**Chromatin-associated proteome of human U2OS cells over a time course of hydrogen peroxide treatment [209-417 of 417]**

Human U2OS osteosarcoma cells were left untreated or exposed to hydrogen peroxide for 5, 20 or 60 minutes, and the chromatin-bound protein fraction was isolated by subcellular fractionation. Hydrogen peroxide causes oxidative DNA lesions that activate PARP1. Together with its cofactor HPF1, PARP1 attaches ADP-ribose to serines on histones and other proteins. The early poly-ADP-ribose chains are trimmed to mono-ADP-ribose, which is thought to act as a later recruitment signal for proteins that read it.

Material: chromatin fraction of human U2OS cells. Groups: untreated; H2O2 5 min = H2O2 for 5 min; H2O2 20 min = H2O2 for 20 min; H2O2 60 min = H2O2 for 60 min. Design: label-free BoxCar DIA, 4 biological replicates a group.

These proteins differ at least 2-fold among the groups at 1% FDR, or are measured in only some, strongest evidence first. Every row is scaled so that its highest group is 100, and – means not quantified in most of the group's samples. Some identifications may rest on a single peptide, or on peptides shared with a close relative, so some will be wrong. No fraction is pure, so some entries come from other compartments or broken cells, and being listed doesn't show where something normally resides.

TFAM (Transcription factor A, mitochondrial): untreated = 49, H2O2 5 min = 54, H2O2 20 min = 67, H2O2 60 min = 100; ACP1 (Low molecular weight phosphotyrosine protein phosphatase): untreated = 42, H2O2 5 min = 60, H2O2 20 min = 100, H2O2 60 min = 62; ARAP1 (Arf-GAP with Rho-GAP domain, ANK repeat and PH domain-containing protein 1): untreated = 65, H2O2 5 min = 100, H2O2 20 min = 49, H2O2 60 min = 38; XPO5 (Exportin-5): untreated = 57, H2O2 5 min = 100, H2O2 20 min = 85, H2O2 60 min = 42; VPS53 (Vacuolar protein sorting-associated protein 53 homolog): untreated = 85, H2O2 5 min = 100, H2O2 20 min = 71, H2O2 60 min = 31; NOL11 (Nucleolar protein 11): untreated = 44, H2O2 5 min = 41, H2O2 20 min = 67, H2O2 60 min = 100; ATF7IP (Activating transcription factor 7-interacting protein 1): untreated = 43, H2O2 5 min = 100, H2O2 20 min = 63, H2O2 60 min = 29; POLR3E (DNA-directed RNA polymerase III subunit RPC5): untreated = 100, H2O2 5 min = 78, H2O2 20 min = 55, H2O2 60 min = 36; FAR1 (Fatty acyl-CoA reductase 1): untreated = 100, H2O2 5 min = 93, H2O2 20 min = 71, H2O2 60 min = 47; IQGAP3 (Ras GTPase-activating-like protein IQGAP3): untreated = 79, H2O2 5 min = 100, H2O2 20 min = 78, H2O2 60 min = 45; BRIX1 (Ribosome biogenesis protein BRX1 homolog): untreated = 49, H2O2 5 min = 39, H2O2 20 min = 57, H2O2 60 min = 100; GAPVD1 (GTPase-activating protein and VPS9 domain-containing protein 1): untreated = 68, H2O2 5 min = 100, H2O2 20 min = 94, H2O2 60 min = 44; C8orf33 (UPF0488 protein C8orf33): untreated = 46, H2O2 5 min = 44, H2O2 20 min = 41, H2O2 60 min = 100; GOLIM4 (Golgi integral membrane protein 4): untreated = 100, H2O2 5 min = 66, H2O2 20 min = 50, H2O2 60 min = 43; STK35 (Serine/threonine-protein kinase 35): untreated = 50, H2O2 5 min = 42, H2O2 20 min = 60, H2O2 60 min = 100; BCKDHA (2-oxoisovalerate dehydrogenase subunit alpha, mitochondrial): untreated = 100, H2O2 5 min = 83, H2O2 20 min = 61, H2O2 60 min = 47; SLC44A1 (Choline transporter-like protein 1): untreated = –, H2O2 5 min = 29, H2O2 20 min = 49, H2O2 60 min = 100; TXNDC9 (Thioredoxin domain-containing protein 9): untreated = 67, H2O2 5 min = 100, H2O2 20 min = 58, H2O2 60 min = 42; CLK2 (Dual specificity protein kinase CLK2): untreated = 50, H2O2 5 min = 45, H2O2 20 min = 82, H2O2 60 min = 100; RTCA (RNA 3'-terminal phosphate cyclase): untreated = 32, H2O2 5 min = 70, H2O2 20 min = 91, H2O2 60 min = 100; TSFM (Elongation factor Ts, mitochondrial): untreated = 44, H2O2 5 min = 48, H2O2 20 min = 62, H2O2 60 min = 100; ROCK2/ROCK1 (Rho-associated protein kinase 2): untreated = 100, H2O2 5 min = 98, H2O2 20 min = 69, H2O2 60 min = 45; PDLIM2 (PDZ and LIM domain protein 2): untreated = 100, H2O2 5 min = 95, H2O2 20 min = 65, H2O2 60 min = 45; FEN1 (Flap endonuclease 1): untreated = 44, H2O2 5 min = 66, H2O2 20 min = 96, H2O2 60 min = 100; CNNM3 (Metal transporter CNNM3): untreated = 100, H2O2 5 min = 70, H2O2 20 min = 43, H2O2 60 min = 49; DENR (Density-regulated protein): untreated = 44, H2O2 5 min = 61, H2O2 20 min = 64, H2O2 60 min = 100.
MED20 (Mediator of RNA polymerase II transcription subunit 20): untreated = 38, H2O2 5 min = 48, H2O2 20 min = 77, H2O2 60 min = 100; RRM1 (Ribonucleoside-diphosphate reductase large subunit): untreated = 45, H2O2 5 min = 100, H2O2 20 min = 47, H2O2 60 min = 39; LPP (Lipoma-preferred partner): untreated = 49, H2O2 5 min = 100, H2O2 20 min = 63, H2O2 60 min = 49; RRP1 (Ribosomal RNA processing protein 1 homolog A): untreated = 33, H2O2 5 min = 37, H2O2 20 min = 63, H2O2 60 min = 100; PLEC (Plectin): untreated = 46, H2O2 5 min = 59, H2O2 20 min = 84, H2O2 60 min = 100; PEX14 (Peroxisomal membrane protein PEX14): untreated = 100, H2O2 5 min = 86, H2O2 20 min = 52, H2O2 60 min = 36; MYORG (Myogenesis-regulating glycosidase): untreated = 81, H2O2 5 min = 100, H2O2 20 min = 82, H2O2 60 min = 40; ZFYVE26 (Zinc finger FYVE domain-containing protein 26): untreated = 48, H2O2 5 min = 46, H2O2 20 min = 74, H2O2 60 min = 100; SFN (14-3-3 protein sigma): untreated = 45, H2O2 5 min = 76, H2O2 20 min = 99, H2O2 60 min = 100; NTMT1 (N-terminal Xaa-Pro-Lys N-methyltransferase 1): untreated = 54, H2O2 5 min = 100, H2O2 20 min = 66, H2O2 60 min = 38; VPS51 (Vacuolar protein sorting-associated protein 51 homolog): untreated = 100, H2O2 5 min = 90, H2O2 20 min = 64, H2O2 60 min = 42; NPEPPS (Puromycin-sensitive aminopeptidase): untreated = 34, H2O2 5 min = 100, H2O2 20 min = 29, H2O2 60 min = 51; H1-4/H1-2 (Histone H1.4): untreated = 38, H2O2 5 min = 35, H2O2 20 min = 60, H2O2 60 min = 100; NAMPT (Nicotinamide phosphoribosyltransferase): untreated = 77, H2O2 5 min = 100, H2O2 20 min = 51, H2O2 60 min = 31; PPP3CC/PPP3CA (Serine/threonine-protein phosphatase 2B catalytic subunit gamma isoform): untreated = 94, H2O2 5 min = 49, H2O2 20 min = 37, H2O2 60 min = 100; ATM (Serine-protein kinase ATM): untreated = 43, H2O2 5 min = 100, H2O2 20 min = 63, H2O2 60 min = 62; SRI (Sorcin): untreated = 59, H2O2 5 min = 34, H2O2 20 min = 50, H2O2 60 min = 100; RPS6KA1 (Ribosomal protein S6 kinase alpha-1): untreated = 31, H2O2 5 min = 69, H2O2 20 min = 93, H2O2 60 min = 100; RFTN1 (Raftlin): untreated = 40, H2O2 5 min = 46, H2O2 20 min = 60, H2O2 60 min = 100; MLST8 (Target of rapamycin complex subunit LST8): untreated = 100, H2O2 5 min = 40, H2O2 20 min = –, H2O2 60 min = 32; CYRIB (CYFIP-related Rac1 interactor B): untreated = 52, H2O2 5 min = 33, H2O2 20 min = 52, H2O2 60 min = 100; GFER (FAD-linked sulfhydryl oxidase ALR): untreated = 91, H2O2 5 min = 100, H2O2 20 min = 31, H2O2 60 min = 52; CCDC59 (Thyroid transcription factor 1-associated protein 26): untreated = 36, H2O2 5 min = 31, H2O2 20 min = 39, H2O2 60 min = 100; RPRD2 (Regulation of nuclear pre-mRNA domain-containing protein 2): untreated = 100, H2O2 5 min = 72, H2O2 20 min = 43, H2O2 60 min = 41; STRBP (Spermatid perinuclear RNA-binding protein): untreated = 48, H2O2 5 min = 46, H2O2 20 min = 70, H2O2 60 min = 100; C8orf82 (UPF0598 protein C8orf82): untreated = 100, H2O2 5 min = 56, H2O2 20 min = 47, H2O2 60 min = 55.
HDAC6 (Protein deacetylase HDAC6): untreated = 100, H2O2 5 min = 92, H2O2 20 min = 43, H2O2 60 min = 43; GPRC5A (Retinoic acid-induced protein 3): untreated = 68, H2O2 5 min = 47, H2O2 20 min = 66, H2O2 60 min = 100; ARHGEF12 (Rho guanine nucleotide exchange factor 12): untreated = 47, H2O2 5 min = 100, H2O2 20 min = 96, H2O2 60 min = 84; CCT4 (T-complex protein 1 subunit delta): untreated = 39, H2O2 5 min = 44, H2O2 20 min = 73, H2O2 60 min = 100; DHX34 (Probable ATP-dependent RNA helicase DHX34): untreated = 81, H2O2 5 min = 100, H2O2 20 min = 87, H2O2 60 min = 47; GLYR1 (Cytokine-like nuclear factor N-PAC): untreated = 47, H2O2 5 min = 43, H2O2 20 min = 62, H2O2 60 min = 100; NDUFAF7 (Protein arginine methyltransferase NDUFAF7, mitochondrial): untreated = 44, H2O2 5 min = 34, H2O2 20 min = 56, H2O2 60 min = 100; MAD2L2 (Mitotic spindle assembly checkpoint protein MAD2B): untreated = 35, H2O2 5 min = 38, H2O2 20 min = 48, H2O2 60 min = 100; ZNF800 (Zinc finger protein 800): untreated = 48, H2O2 5 min = 50, H2O2 20 min = 68, H2O2 60 min = 100; CBX5 (Chromobox protein homolog 5): untreated = 47, H2O2 5 min = 45, H2O2 20 min = 61, H2O2 60 min = 100; H1-0 (Histone H1.0): untreated = 36, H2O2 5 min = 36, H2O2 20 min = 65, H2O2 60 min = 100; GGH (Gamma-glutamyl hydrolase): untreated = 52, H2O2 5 min = 49, H2O2 20 min = 67, H2O2 60 min = 100; LSM8 (U6 snRNA-associated Sm-like protein LSm8): untreated = 41, H2O2 5 min = 44, H2O2 20 min = 76, H2O2 60 min = 100; TAF15 (TATA-binding protein-associated factor 2N): untreated = 55, H2O2 5 min = 47, H2O2 20 min = 82, H2O2 60 min = 100; GBF1 (Golgi-specific brefeldin A-resistance guanine nucleotide exchange factor 1): untreated = 100, H2O2 5 min = 81, H2O2 20 min = 37, H2O2 60 min = –; SCO1 (Protein SCO1 homolog, mitochondrial): untreated = 44, H2O2 5 min = 53, H2O2 20 min = 66, H2O2 60 min = 100; PRKAA1 (5'-AMP-activated protein kinase catalytic subunit alpha-1): untreated = 47, H2O2 5 min = 93, H2O2 20 min = 100, H2O2 60 min = 80; APEX1 (DNA repair nuclease/redox regulator APEX1): untreated = 47, H2O2 5 min = 55, H2O2 20 min = 61, H2O2 60 min = 100; TOM1 (Target of Myb1 membrane trafficking protein): untreated = 51, H2O2 5 min = 43, H2O2 20 min = 72, H2O2 60 min = 100; RASAL2 (Ras GTPase-activating protein nGAP): untreated = 100, H2O2 5 min = 78, H2O2 20 min = 47, H2O2 60 min = 57; SAGE1 (Sarcoma antigen 1): untreated = 100, H2O2 5 min = 100, H2O2 20 min = 82, H2O2 60 min = 31; FRA10AC1 (Protein FRA10AC1): untreated = 55, H2O2 5 min = 100, H2O2 20 min = 47, H2O2 60 min = 42; HSD17B11 (Estradiol 17-beta-dehydrogenase 11): untreated = 40, H2O2 5 min = 52, H2O2 20 min = 75, H2O2 60 min = 100; CLPTM1L (Lipid scramblase CLPTM1L): untreated = 50, H2O2 5 min = 34, H2O2 20 min = 49, H2O2 60 min = 100; RSL1D1 (Ribosomal L1 domain-containing protein 1): untreated = 44, H2O2 5 min = 48, H2O2 20 min = 62, H2O2 60 min = 100; PPP4R3A (Serine/threonine-protein phosphatase 4 regulatory subunit 3A): untreated = 96, H2O2 5 min = 100, H2O2 20 min = 71, H2O2 60 min = 35.
H1-1 (Histone H1.1): untreated = 36, H2O2 5 min = 39, H2O2 20 min = 61, H2O2 60 min = 100; CDCA7 (Cell division cycle-associated protein 7): untreated = 77, H2O2 5 min = 88, H2O2 20 min = 100, H2O2 60 min = 36; LETM1 (Mitochondrial proton/calcium exchanger protein): untreated = 36, H2O2 5 min = 41, H2O2 20 min = 69, H2O2 60 min = 100; ENO1 (Alpha-enolase): untreated = 41, H2O2 5 min = 61, H2O2 20 min = 62, H2O2 60 min = 100; MAT2A (S-adenosylmethionine synthase isoform type-2): untreated = 57, H2O2 5 min = 100, H2O2 20 min = 32, H2O2 60 min = 89; STRN3 (Striatin-3): untreated = 74, H2O2 5 min = 100, H2O2 20 min = 83, H2O2 60 min = 48; YKT6 (Synaptobrevin homolog YKT6): untreated = –, H2O2 5 min = 36, H2O2 20 min = –, H2O2 60 min = 100; WDR89 (WD repeat-containing protein 89): untreated = 54, H2O2 5 min = 47, H2O2 20 min = 66, H2O2 60 min = 100; FADS2 (Acyl-CoA 6-desaturase): untreated = 54, H2O2 5 min = 100, H2O2 20 min = 51, H2O2 60 min = 40; CTNNAL1 (Alpha-catulin): untreated = 37, H2O2 5 min = 73, H2O2 20 min = 77, H2O2 60 min = 100; POGLUT3 (Protein O-glucosyltransferase 3): untreated = 51, H2O2 5 min = 39, H2O2 20 min = 51, H2O2 60 min = 100; TIMM8B (Mitochondrial import inner membrane translocase subunit Tim8 B): untreated = 42, H2O2 5 min = 44, H2O2 20 min = 50, H2O2 60 min = 100; SMU1 (WD40 repeat-containing protein SMU1): untreated = 58, H2O2 5 min = 50, H2O2 20 min = 82, H2O2 60 min = 100; ECHS1 (Enoyl-CoA hydratase, mitochondrial): untreated = 45, H2O2 5 min = 37, H2O2 20 min = 57, H2O2 60 min = 100; INTS12 (Integrator complex subunit 12): untreated = 65, H2O2 5 min = 100, H2O2 20 min = 81, H2O2 60 min = 43; FOXK2 (Forkhead box protein K2): untreated = 97, H2O2 5 min = 100, H2O2 20 min = 72, H2O2 60 min = 44; NCOR1 (Nuclear receptor corepressor 1): untreated = 97, H2O2 5 min = 100, H2O2 20 min = 67, H2O2 60 min = 49; SHCBP1 (SHC SH2 domain-binding protein 1): untreated = 74, H2O2 5 min = 100, H2O2 20 min = 71, H2O2 60 min = 42; DLD (Dihydrolipoyl dehydrogenase, mitochondrial): untreated = 45, H2O2 5 min = 56, H2O2 20 min = 73, H2O2 60 min = 100; PAK4 (Serine/threonine-protein kinase PAK 4): untreated = 36, H2O2 5 min = 41, H2O2 20 min = 48, H2O2 60 min = 100; GPHN (Gephyrin): untreated = 45, H2O2 5 min = 81, H2O2 20 min = 78, H2O2 60 min = 100; KCTD1 (BTB/POZ domain-containing protein KCTD1): untreated = 42, H2O2 5 min = 40, H2O2 20 min = 69, H2O2 60 min = 100; FOXP4 (Forkhead box protein P4): untreated = 100, H2O2 5 min = 87, H2O2 20 min = 75, H2O2 60 min = 39; AUH (Methylglutaconyl-CoA hydratase, mitochondrial): untreated = 41, H2O2 5 min = –, H2O2 20 min = 79, H2O2 60 min = 100; PYCR1/PYCR2 (Pyrroline-5-carboxylate reductase 1, mitochondrial): untreated = 37, H2O2 5 min = 38, H2O2 20 min = 53, H2O2 60 min = 100; IVD (Isovaleryl-CoA dehydrogenase, mitochondrial): untreated = 53, H2O2 5 min = 46, H2O2 20 min = 64, H2O2 60 min = 100.
RBM28 (RNA-binding protein 28): untreated = 53, H2O2 5 min = 49, H2O2 20 min = 74, H2O2 60 min = 100; FAM20B (Glycosaminoglycan xylosylkinase): untreated = 100, H2O2 5 min = 50, H2O2 20 min = 48, H2O2 60 min = 40; RB1 (Retinoblastoma-associated protein): untreated = 47, H2O2 5 min = 51, H2O2 20 min = 55, H2O2 60 min = 100; KMT2D (Histone-lysine N-methyltransferase 2D): untreated = 100, H2O2 5 min = 88, H2O2 20 min = 66, H2O2 60 min = 49; DNPEP (Aspartyl aminopeptidase): untreated = 43, H2O2 5 min = 100, H2O2 20 min = 90, H2O2 60 min = 69; PRPSAP1 (Phosphoribosyl pyrophosphate synthase-associated protein 1): untreated = 35, H2O2 5 min = 70, H2O2 20 min = 37, H2O2 60 min = 100; TWF1 (Twinfilin-1): untreated = 43, H2O2 5 min = 57, H2O2 20 min = 64, H2O2 60 min = 100; PIH1D1 (PIH1 domain-containing protein 1): untreated = 79, H2O2 5 min = 69, H2O2 20 min = 38, H2O2 60 min = 100; TPX2 (Targeting protein for Xklp2): untreated = 48, H2O2 5 min = 60, H2O2 20 min = 63, H2O2 60 min = 100; COL11A1/COL5A1 (Collagen alpha-1(XI) chain): untreated = 99, H2O2 5 min = 100, H2O2 20 min = 67, H2O2 60 min = 41; H2AC21 (Histone H2A type 2-B): untreated = 48, H2O2 5 min = 53, H2O2 20 min = 67, H2O2 60 min = 100; HIBCH (3-hydroxyisobutyryl-CoA hydrolase, mitochondrial): untreated = 45, H2O2 5 min = 49, H2O2 20 min = 69, H2O2 60 min = 100; NAGK (N-acetyl-D-glucosamine kinase): untreated = 41, H2O2 5 min = 100, H2O2 20 min = 81, H2O2 60 min = 37; ZNF687 (Zinc finger protein 687): untreated = 70, H2O2 5 min = 100, H2O2 20 min = 76, H2O2 60 min = 48; RELA (Transcription factor p65): untreated = 39, H2O2 5 min = 42, H2O2 20 min = 44, H2O2 60 min = 100; UBTF (Nucleolar transcription factor 1): untreated = 60, H2O2 5 min = 50, H2O2 20 min = 62, H2O2 60 min = 100; BUB1B (Mitotic checkpoint serine/threonine-protein kinase BUB1 beta): untreated = 95, H2O2 5 min = 100, H2O2 20 min = 76, H2O2 60 min = 48; FHOD1 (FH1/FH2 domain-containing protein 1): untreated = 36, H2O2 5 min = 65, H2O2 20 min = 100, H2O2 60 min = 48; JARID2 (Protein Jumonji): untreated = 95, H2O2 5 min = 100, H2O2 20 min = 47, H2O2 60 min = 38; MTMR12 (Myotubularin-related protein 12): untreated = 94, H2O2 5 min = 100, H2O2 20 min = 42, H2O2 60 min = –; ACO2 (Aconitate hydratase, mitochondrial): untreated = 57, H2O2 5 min = 46, H2O2 20 min = 65, H2O2 60 min = 100; SPIN2B (Spindlin-2B): untreated = 53, H2O2 5 min = 41, H2O2 20 min = 53, H2O2 60 min = 100; ITSN1 (Intersectin-1): untreated = 100, H2O2 5 min = 66, H2O2 20 min = 49, H2O2 60 min = 61; MED26 (Mediator of RNA polymerase II transcription subunit 26): untreated = 84, H2O2 5 min = 100, H2O2 20 min = 44, H2O2 60 min = –; OR4K3 (Olfactory receptor 4K3): untreated = 100, H2O2 5 min = 85, H2O2 20 min = –, H2O2 60 min = 37; MRPL12 (Large ribosomal subunit protein bL12m): untreated = 41, H2O2 5 min = 50, H2O2 20 min = 63, H2O2 60 min = 100.
NACC1 (Nucleus accumbens-associated protein 1): untreated = 63, H2O2 5 min = 100, H2O2 20 min = 63, H2O2 60 min = 49; RTRAF (RNA transcription, translation and transport factor protein): untreated = 46, H2O2 5 min = 62, H2O2 20 min = 82, H2O2 60 min = 100; RALGAPB (Ral GTPase-activating protein subunit beta): untreated = 90, H2O2 5 min = 100, H2O2 20 min = 79, H2O2 60 min = 49; TAOK1/TAOK3 (Serine/threonine-protein kinase TAO1): untreated = 100, H2O2 5 min = 100, H2O2 20 min = 84, H2O2 60 min = 40; CENPL (Centromere protein L): untreated = 44, H2O2 5 min = 43, H2O2 20 min = 64, H2O2 60 min = 100; STAT3 (Signal transducer and activator of transcription 3): untreated = 100, H2O2 5 min = 96, H2O2 20 min = 68, H2O2 60 min = 39; C2CD5 (C2 domain-containing protein 5): untreated = 100, H2O2 5 min = 90, H2O2 20 min = 76, H2O2 60 min = 45; RPF2 (Ribosome production factor 2 homolog): untreated = 43, H2O2 5 min = 50, H2O2 20 min = 55, H2O2 60 min = 100; CDH13 (Cadherin-13): untreated = 50, H2O2 5 min = 39, H2O2 20 min = 60, H2O2 60 min = 100; COL6A3 (Collagen alpha-3(VI) chain): untreated = 86, H2O2 5 min = 100, H2O2 20 min = 39, H2O2 60 min = –; DCUN1D3 (DCN1-like protein 3): untreated = 45, H2O2 5 min = 47, H2O2 20 min = 70, H2O2 60 min = 100; RRP12 (RRP12-like protein): untreated = 46, H2O2 5 min = 54, H2O2 20 min = 78, H2O2 60 min = 100; ASPM (Abnormal spindle-like microcephaly-associated protein): untreated = 42, H2O2 5 min = 51, H2O2 20 min = 67, H2O2 60 min = 100; MAP2K3 (Dual specificity mitogen-activated protein kinase kinase 3): untreated = 74, H2O2 5 min = 100, H2O2 20 min = 55, H2O2 60 min = 45; MYL12B/MYL12A (Myosin regulatory light chain 12B): untreated = 46, H2O2 5 min = 64, H2O2 20 min = 100, H2O2 60 min = 98; PSMA4 (Proteasome subunit alpha type-4): untreated = 47, H2O2 5 min = 49, H2O2 20 min = 74, H2O2 60 min = 100; AASDHPPT (L-aminoadipate-semialdehyde dehydrogenase-phosphopantetheinyl transferase): untreated = 60, H2O2 5 min = 100, H2O2 20 min = 60, H2O2 60 min = 42; EIPR1 (EARP and GARP complex-interacting protein 1): untreated = 100, H2O2 5 min = 92, H2O2 20 min = 47, H2O2 60 min = –; GIPC1 (PDZ domain-containing protein GIPC1): untreated = 49, H2O2 5 min = 66, H2O2 20 min = 80, H2O2 60 min = 100; BAG6 (Large proline-rich protein BAG6): untreated = 50, H2O2 5 min = 65, H2O2 20 min = 78, H2O2 60 min = 100; ABCF3 (ATP-binding cassette sub-family F member 3): untreated = 85, H2O2 5 min = 100, H2O2 20 min = 86, H2O2 60 min = 39; DDX56 (Probable ATP-dependent RNA helicase DDX56): untreated = 47, H2O2 5 min = 53, H2O2 20 min = 81, H2O2 60 min = 100; GMPS (GMP synthase [glutamine-hydrolyzing]): untreated = 48, H2O2 5 min = 89, H2O2 20 min = 100, H2O2 60 min = 100; NFIX (Nuclear factor 1 X-type): untreated = 100, H2O2 5 min = 94, H2O2 20 min = 49, H2O2 60 min = 50; SPIN1 (Spindlin-1): untreated = 50, H2O2 5 min = 45, H2O2 20 min = 54, H2O2 60 min = 100; STK26/STK24 (Serine/threonine-protein kinase 26): untreated = 42, H2O2 5 min = 93, H2O2 20 min = 73, H2O2 60 min = 100.
ZW10 (Centromere/kinetochore protein zw10 homolog): untreated = 93, H2O2 5 min = 100, H2O2 20 min = 90, H2O2 60 min = 49; PTBP2 (Polypyrimidine tract-binding protein 2): untreated = 47, H2O2 5 min = 50, H2O2 20 min = 65, H2O2 60 min = 100; CLIC4 (Chloride intracellular channel protein 4): untreated = 47, H2O2 5 min = 65, H2O2 20 min = 61, H2O2 60 min = 100; ANKS1A (Ankyrin repeat and SAM domain-containing protein 1A): untreated = –, H2O2 5 min = 42, H2O2 20 min = –, H2O2 60 min = 100; HDGFL2 (Hepatoma-derived growth factor-related protein 2): untreated = 45, H2O2 5 min = 57, H2O2 20 min = 60, H2O2 60 min = 100; RPL37A (Large ribosomal subunit protein eL43): untreated = 85, H2O2 5 min = 100, H2O2 20 min = 82, H2O2 60 min = 44; PPP6C (Serine/threonine-protein phosphatase 6 catalytic subunit): untreated = 83, H2O2 5 min = 100, H2O2 20 min = 43, H2O2 60 min = 77; GPC4 (Glypican-4): untreated = 45, H2O2 5 min = 43, H2O2 20 min = 77, H2O2 60 min = 100; MAGEA11 (Melanoma-associated antigen 11): untreated = 54, H2O2 5 min = 100, H2O2 20 min = 75, H2O2 60 min = 45; BZW1 (eIF5-mimic protein 2): untreated = 41, H2O2 5 min = 49, H2O2 20 min = 71, H2O2 60 min = 100; CARM1 (Histone-arginine methyltransferase CARM1): untreated = –, H2O2 5 min = 100, H2O2 20 min = 94, H2O2 60 min = 41; FN3KRP (Ketosamine-3-kinase): untreated = 53, H2O2 5 min = 100, H2O2 20 min = 60, H2O2 60 min = 42; API5 (Apoptosis inhibitor 5): untreated = 41, H2O2 5 min = 52, H2O2 20 min = 74, H2O2 60 min = 100; DPYSL5 (Dihydropyrimidinase-related protein 5): untreated = 41, H2O2 5 min = 50, H2O2 20 min = 60, H2O2 60 min = 100; PPP2R2A (Serine/threonine-protein phosphatase 2A 55 kDa regulatory subunit B alpha isoform): untreated = 42, H2O2 5 min = 100, H2O2 20 min = 89, H2O2 60 min = 56; SNX18 (Sorting nexin-18): untreated = 100, H2O2 5 min = 87, H2O2 20 min = 69, H2O2 60 min = 47; SNAPC4 (snRNA-activating protein complex subunit 4): untreated = 49, H2O2 5 min = 55, H2O2 20 min = 100, H2O2 60 min = 87; CENPU (Centromere protein U): untreated = 48, H2O2 5 min = 45, H2O2 20 min = 67, H2O2 60 min = 100; FUBP1 (Far upstream element-binding protein 1): untreated = 55, H2O2 5 min = 49, H2O2 20 min = 58, H2O2 60 min = 100; MRPL20 (Large ribosomal subunit protein bL20m): untreated = 100, H2O2 5 min = 72, H2O2 20 min = 47, H2O2 60 min = 59; NDUFS7 (NADH dehydrogenase [ubiquinone] iron-sulfur protein 7, mitochondrial): untreated = 100, H2O2 5 min = 73, H2O2 20 min = 72, H2O2 60 min = 49; PPP2R1A (Serine/threonine-protein phosphatase 2A 65 kDa regulatory subunit A alpha isoform): untreated = 48, H2O2 5 min = 67, H2O2 20 min = 95, H2O2 60 min = 100; SYNJ1 (Synaptojanin-1): untreated = 80, H2O2 5 min = 67, H2O2 20 min = 43, H2O2 60 min = 100; COPB1 (Coatomer subunit beta): untreated = 43, H2O2 5 min = 99, H2O2 20 min = 46, H2O2 60 min = 100; PPAN (Suppressor of SWI4 1 homolog): untreated = 49, H2O2 5 min = 48, H2O2 20 min = 73, H2O2 60 min = 100; NOP10 (H/ACA ribonucleoprotein complex subunit 3): untreated = 53, H2O2 5 min = 48, H2O2 20 min = 73, H2O2 60 min = 100.
PTPMT1 (Phosphatidylglycerophosphatase and protein-tyrosine phosphatase 1): untreated = 79, H2O2 5 min = 63, H2O2 20 min = 43, H2O2 60 min = 100; ZNF668 (Zinc finger protein 668): untreated = 51, H2O2 5 min = 50, H2O2 20 min = 100, H2O2 60 min = 86; GFOD2 (Glucose-fructose oxidoreductase domain-containing protein 2): untreated = 86, H2O2 5 min = 92, H2O2 20 min = 100, H2O2 60 min = 48; INTS6L/INTS6 (Integrator complex subunit 6-like): untreated = 50, H2O2 5 min = 84, H2O2 20 min = 100, H2O2 60 min = 61; AGFG1 (Arf-GAP domain and FG repeat-containing protein 1): untreated = 100, H2O2 5 min = 78, H2O2 20 min = 49, H2O2 60 min = 90; INTS2 (Integrator complex subunit 2): untreated = 50, H2O2 5 min = 96, H2O2 20 min = 100, H2O2 60 min = 87; CENPT (Centromere protein T): untreated = 47, H2O2 5 min = 51, H2O2 20 min = 54, H2O2 60 min = 100; GTF2H1 (General transcription factor IIH subunit 1): untreated = 49, H2O2 5 min = 64, H2O2 20 min = 67, H2O2 60 min = 100; SEC24D (Protein transport protein Sec24D): untreated = 79, H2O2 5 min = 100, H2O2 20 min = 50, H2O2 60 min = 82; BAX (Apoptosis regulator BAX): untreated = 74, H2O2 5 min = 50, H2O2 20 min = 73, H2O2 60 min = 100; EML3 (Echinoderm microtubule-associated protein-like 3): untreated = 80, H2O2 5 min = 100, H2O2 20 min = 80, H2O2 60 min = 46; USP8 (Ubiquitin carboxyl-terminal hydrolase 8): untreated = 49, H2O2 5 min = 100, H2O2 20 min = 69, H2O2 60 min = 60; GDI2 (Rab GDP dissociation inhibitor beta): untreated = 72, H2O2 5 min = 100, H2O2 20 min = 55, H2O2 60 min = 45; COQ8B (Atypical kinase COQ8B, mitochondrial): untreated = 54, H2O2 5 min = 47, H2O2 20 min = 47, H2O2 60 min = 100; MRPL28 (Large ribosomal subunit protein bL28m): untreated = 100, H2O2 5 min = 100, H2O2 20 min = 50, H2O2 60 min = 84; IWS1 (Protein IWS1 homolog): untreated = 49, H2O2 5 min = 81, H2O2 20 min = 100, H2O2 60 min = 90; WASHC5 (WASH complex subunit 5): untreated = 100, H2O2 5 min = 79, H2O2 20 min = 75, H2O2 60 min = 49; NOL7 (U3 small nucleolar RNA-associated protein NOL7): untreated = 48, H2O2 5 min = 60, H2O2 20 min = 92, H2O2 60 min = 100; XRCC4 (DNA repair protein XRCC4): untreated = 63, H2O2 5 min = 49, H2O2 20 min = 81, H2O2 60 min = 100; MGAT1 (Alpha-1,3-mannosyl-glycoprotein 2-beta-N-acetylglucosaminyltransferase): untreated = 100, H2O2 5 min = 79, H2O2 20 min = 49, H2O2 60 min = 57; KPNA7 (Importin subunit alpha-8): untreated = 47, H2O2 5 min = –, H2O2 20 min = 100, H2O2 60 min = –; SUCLG1 (Succinate--CoA ligase [ADP/GDP-forming] subunit alpha, mitochondrial): untreated = 62, H2O2 5 min = 55, H2O2 20 min = 49, H2O2 60 min = 100; FKBP15 (FK506-binding protein 15): untreated = 100, H2O2 5 min = 71, H2O2 20 min = 49, H2O2 60 min = 55; PMS2 (Mismatch repair endonuclease PMS2): untreated = 65, H2O2 5 min = 100, H2O2 20 min = 72, H2O2 60 min = 48; GLRX3 (Glutaredoxin-3): untreated = 77, H2O2 5 min = 53, H2O2 20 min = 50, H2O2 60 min = 100; TNFAIP1 (BTB/POZ domain-containing adapter for CUL3-mediated RhoA degradation protein 2): untreated = 52, H2O2 5 min = 50, H2O2 20 min = 61, H2O2 60 min = 100.
ATP6V1A (V-type proton ATPase catalytic subunit A): untreated = 50, H2O2 5 min = 69, H2O2 20 min = 100, H2O2 60 min = 95.